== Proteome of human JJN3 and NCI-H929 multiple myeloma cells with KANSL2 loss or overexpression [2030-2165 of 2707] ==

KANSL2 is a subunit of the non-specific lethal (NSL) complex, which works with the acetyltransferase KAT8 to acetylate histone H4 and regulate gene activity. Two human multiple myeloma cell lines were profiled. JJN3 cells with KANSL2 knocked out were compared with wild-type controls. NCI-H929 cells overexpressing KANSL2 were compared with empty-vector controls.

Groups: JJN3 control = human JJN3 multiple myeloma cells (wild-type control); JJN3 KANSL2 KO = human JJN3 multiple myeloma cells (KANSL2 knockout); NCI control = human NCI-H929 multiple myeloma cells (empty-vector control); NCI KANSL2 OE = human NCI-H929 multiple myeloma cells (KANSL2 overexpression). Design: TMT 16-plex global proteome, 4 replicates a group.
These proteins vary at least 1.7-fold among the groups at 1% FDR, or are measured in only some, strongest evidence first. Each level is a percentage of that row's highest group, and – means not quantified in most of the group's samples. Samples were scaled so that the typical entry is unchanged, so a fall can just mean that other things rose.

gene,accession,protein,JJN3 control,JJN3 KANSL2 KO,NCI control,NCI KANSL2 OE
CD28,P10747,T-cell-specific surface glycoprotein CD28,48,50,98,100
EPS8,Q12929,Epidermal growth factor receptor kinase substrate 8,100,98,48,47
MIOS,Q9NXC5,GATOR2 complex protein MIOS,100,87,57,57
C12orf57,Q99622,Protein C10,100,90,49,50
APLP2,Q06481,Amyloid beta precursor like protein 2,68,100,55,56
TBC1D5,Q92609,TBC1 domain family member 5,100,83,59,56
CLPP,Q16740,"ATP-dependent Clp protease proteolytic subunit, mitochondrial",61,55,98,100
FBXL8,Q96CD0,F-box/LRR-repeat protein 8,92,100,61,55
UNG,P13051,Uracil-DNA glycosylase,53,57,100,99
COLGALT2,Q8IYK4,Procollagen galactosyltransferase 2,97,100,55,53
TMEM230,Q96A57,Transmembrane protein 230,100,90,49,54
RAP1GDS1,P52306,Rap1 GTPase-GDP dissociation stimulator 1,93,100,57,55
CISD2,Q8N5K1,CDGSH iron-sulfur domain-containing protein 2,54,52,100,95
SLC25A45,Q8N413,Solute carrier family 25 member 45,58,47,100,89
VPS13D,Q5THJ4,Intermembrane lipid transfer protein VPS13D,100,80,56,58
KIF20B,Q96Q89,Kinesin-like protein KIF20B,52,52,91,100
NR2C1,P13056,Nuclear receptor subfamily 2 group C member 1,59,55,99,100
VARS2,Q5ST30,"Valine--tRNA ligase, mitochondrial",67,56,91,100
GPBP1L1,Q9HC44,Vasculin-like protein 1,94,100,59,55
KIF18B,Q86Y91,Kinesin-like protein KIF18B,99,100,56,63
ZHX1,Q9UKY1,Zinc fingers and homeoboxes protein 1,100,95,60,57
DDX28,Q9NUL7,Probable ATP-dependent RNA helicase DDX28,91,100,56,61
CBX2,Q14781,Chromobox protein homolog 2,94,100,54,53
ZNF277,Q9NRM2,Zinc finger protein 277,84,100,54,50
CCSAP,Q6IQ19,"Centriole, cilia and spindle-associated protein",49,55,100,95
DCXR,Q7Z4W1,L-xylulose reductase,98,100,56,56
LPIN1,Q14693,Phosphatidate phosphatase LPIN1,57,61,99,100
KTN1,Q86UP2,Kinectin,57,62,100,96
EEF1B2,P24534,Elongation factor 1-beta,76,100,50,56
LACTB,P83111,"Serine beta-lactamase-like protein LACTB, mitochondrial",100,87,55,52
ARPC1B,O15143,Actin-related protein 2/3 complex subunit 1B,100,96,61,57
KDSR,Q06136,3-ketodihydrosphingosine reductase,100,91,56,57
STMN1,P16949,Stathmin,100,99,56,53
TTC17,Q96AE7,Tetratricopeptide repeat protein 17,76,100,53,55
ESCO1,Q5FWF5,N-acetyltransferase ESCO1,100,99,59,57
MTHFD1,P11586,"C-1-tetrahydrofolate synthase, cytoplasmic",100,94,53,55
PARG,Q86W56,Poly(ADP-ribose) glycohydrolase,100,84,55,56
APMAP,Q9HDC9,Adipocyte plasma membrane-associated protein,99,100,59,57
ICOSLG,O75144,ICOS ligand,74,100,22,22
DNAJC7,Q99615,DnaJ homolog subfamily C member 7,97,100,56,58
ARHGAP4,P98171,Rho GTPase-activating protein 4,58,57,100,95
ZSWIM8,A7E2V4,Zinc finger SWIM domain-containing protein 8,54,52,98,100
TSG101,Q99816,Tumor susceptibility gene 101 protein,58,58,100,99
RMDN1,Q96DB5,Regulator of microtubule dynamics protein 1,100,96,56,52
TCEAL1,Q15170,Transcription elongation factor A protein-like 1,86,51,100,100
ACO2,Q99798,"Aconitate hydratase, mitochondrial",58,54,100,93
COP1,Q8NHY2,E3 ubiquitin-protein ligase COP1,65,54,91,100
SMARCC1,Q92922,SWI/SNF complex subunit SMARCC1,84,100,57,57
PHF23,Q9BUL5,PHD finger protein 23,52,60,100,100
GTF2B,Q00403,Transcription initiation factor IIB,82,100,56,60
ASF1B,Q9NVP2,Histone chaperone ASF1B,100,90,51,54
SLC35A5,Q9BS91,UDP-sugar transporter protein SLC35A5,60,48,100,94
CBX8,Q9HC52,Chromobox protein homolog 8,62,57,97,100
MGAT1,P26572,"Alpha-1,3-mannosyl-glycoprotein 2-beta-N-acetylglucosaminyltransferase",57,63,98,100
SH3RF3,Q8TEJ3,E3 ubiquitin-protein ligase SH3RF3,58,57,100,98
SLC39A6,Q13433,Zinc transporter ZIP6,81,100,56,51
DMXL2,Q8TDJ6,DmX-like protein 2,61,56,100,96
KANSL3,Q9P2N6,KAT8 regulatory NSL complex subunit 3,100,56,91,100
MAGEA3,P43357,Melanoma-associated antigen 3,50,70,81,100
SLC67A1,Q96BI1,Solute carrier family 67 member A1,56,52,100,87
CFDP1,Q9UEE9,Craniofacial development protein 1,100,91,61,57
CARS1,P49589,"Cysteine--tRNA ligase, cytoplasmic",57,63,100,97
CBX1,P83916,Chromobox protein homolog 1,100,92,73,51
PHLPP1,O60346,PH domain leucine-rich repeat-containing protein phosphatase 1,76,100,48,50
SKIL,P12757,Ski-like protein,57,57,94,100
GET1,O00258,Guided entry of tail-anchored proteins factor 1,74,53,100,98
TTPAL,Q9BTX7,Alpha-tocopherol transfer protein-like,96,100,60,57
TMX2,Q9Y320,Thioredoxin-related transmembrane protein 2,47,58,100,96
WDR59,Q6PJI9,GATOR2 complex protein WDR59,100,85,57,59
ARID5B,Q14865,AT-rich interactive domain-containing protein 5B,100,95,59,47
SQOR,Q9Y6N5,"Sulfide:quinone oxidoreductase, mitochondrial",100,92,64,56
FBRS,Q9HAH7,Probable fibrosin-1,100,100,58,57
MGAT3,Q09327,"Beta-1,4-mannosyl-glycoprotein 4-beta-N-acetylglucosaminyltransferase",91,100,57,58
CDC42SE1,Q9NRR8,CDC42 small effector protein 1,44,54,100,85
ANK2,Q01484,Ankyrin-2,54,53,100,82
NECAP2,Q9NVZ3,Adaptin ear-binding coat-associated protein 2,96,100,62,57
DCAF6,Q58WW2,DDB1- and CUL4-associated factor 6,57,65,99,100
LNPK,Q9C0E8,Endoplasmic reticulum junction formation protein lunapark,61,58,100,93
BTN3A2,P78410,Butyrophilin subfamily 3 member A2,100,92,59,51
CPOX,P36551,"Oxygen-dependent coproporphyrinogen-III oxidase, mitochondrial",100,95,61,57
ZNF7,P17097,Zinc finger protein 7,100,99,55,46
NHEJ1,Q9H9Q4,Non-homologous end-joining factor 1,54,62,100,87
MOB3A,Q96BX8,MOB kinase activator 3A,48,52,100,93
PLA2G15,Q8NCC3,Lysosomal phospholipase A and acyltransferase,100,88,55,57
CYFIP2,Q96F07,Cytoplasmic FMR1-interacting protein 2,57,66,100,97
PRR3,P79522,Proline-rich protein 3,91,100,60,57
ZC3H3,Q8IXZ2,Zinc finger CCCH domain-containing protein 3,76,100,46,47
NDUFS3,O75489,"NADH dehydrogenase [ubiquinone] iron-sulfur protein 3, mitochondrial",58,53,99,100
NME7,Q9Y5B8,Nucleoside diphosphate kinase homolog 7,76,51,91,100
ZC3H18,Q86VM9,Zinc finger CCCH domain-containing protein 18,87,100,57,53
HDHD5,Q9BXW7,Haloacid dehalogenase-like hydrolase domain-containing 5,100,89,55,51
ECD,O95905,Protein ecdysoneless homolog,90,100,54,60
C2orf69,Q8N8R5,Mitochondrial protein C2orf69,51,52,89,100
COX15,Q7KZN9,Heme A synthase COX15,70,52,99,100
FSD1,Q9BTV5,Fibronectin type III and SPRY domain-containing protein 1,51,49,95,100
OTUD5,Q96G74,OTU domain-containing protein 5,53,68,89,100
RBM25,P49756,RNA-binding protein 25,83,100,59,53
PRMT7,Q9NVM4,Protein arginine N-methyltransferase 7,90,100,55,61
MAN2B2,Q9Y2E5,Epididymis-specific alpha-mannosidase,60,54,100,91
ZBTB37,Q5TC79,Zinc finger and BTB domain-containing protein 37,100,79,50,45
ISYNA1,Q9NPH2,Inositol-3-phosphate synthase 1,51,42,100,96
PARK7,Q99497,Parkinson disease protein 7,99,100,55,51
PROSER3,A0A2R8Y8D9,Proline and serine rich 3,100,98,51,56
TIMM13,Q9Y5L4,Mitochondrial import inner membrane translocase subunit Tim13,52,60,91,100
ECI2,O75521,Enoyl-CoA delta isomerase 2,74,52,100,85
H1-10,Q92522,Histone H1.10,53,58,100,89
AKAP6,Q13023,A-kinase anchor protein 6,36,37,100,87
APBB1IP,Q7Z5R6,Amyloid beta A4 precursor protein-binding family B member 1-interacting protein,51,52,100,84
P3H3,Q8IVL6,Prolyl 3-hydroxylase 3,100,55,43,45
CHPF2,Q9P2E5,Chondroitin sulfate glucuronyltransferase,74,100,53,54
KAT8,Q9H7Z6,Histone acetyltransferase KAT8,100,80,59,55
U2AF1,Q01081,Splicing factor U2AF 35 kDa subunit,98,100,59,50
MCFD2,Q8NI22,Multiple coagulation factor deficiency protein 2,47,45,100,90
F13A1,P00488,Coagulation factor XIII A chain,100,42,72,77
MACF1,H3BQK9,Microtubule actin crosslinking factor 1,96,100,64,58
OTUD6B,Q8N6M0,Deubiquitinase OTUD6B,97,100,57,57
CFAP100,Q494V2,Cilia- and flagella-associated protein 100,100,93,43,41
TAF13,Q15543,Transcription initiation factor TFIID subunit 13,100,98,53,55
EIF1AD,Q8N9N8,Probable RNA-binding protein EIF1AD,78,100,54,56
VPS50,Q96JG6,Syndetin,76,57,100,96
GART,P22102,Trifunctional purine biosynthetic protein adenosine-3,100,98,54,59
EAF2,Q96CJ1,ELL-associated factor 2,51,65,93,100
CCDC138,Q96M89,Coiled-coil domain-containing protein 138,54,55,83,100
CYBA,P13498,Cytochrome b-245 light chain,50,62,80,100
PABIR2,Q7Z309,PABIR family member 2,55,44,100,98
SMCHD1,A6NHR9,Structural maintenance of chromosomes flexible hinge domain-containing protein 1,63,57,90,100
ZNF324/ZNF324B,O75467,Zinc finger protein 324A,87,100,49,51
COQ3,Q9NZJ6,"Ubiquinone biosynthesis O-methyltransferase, mitochondrial",77,56,98,100
PCYOX1,Q9UHG3,Prenylcysteine oxidase 1,56,56,99,100
WDR25,Q64LD2,WD repeat-containing protein 25,68,54,94,100
MAP2K1,Q02750,Dual specificity mitogen-activated protein kinase kinase 1,92,100,57,47
DNAJA1,P31689,DnaJ homolog subfamily A member 1,87,100,48,53
CYB5R1,Q9UHQ9,NADH-cytochrome b5 reductase 1,54,61,100,92
ABCA1,O95477,Phospholipid-transporting ATPase ABCA1,53,50,87,100
XBP1,P17861,X-box-binding protein 1,55,60,99,100
AIP,O00170,AH receptor-interacting protein,100,82,53,54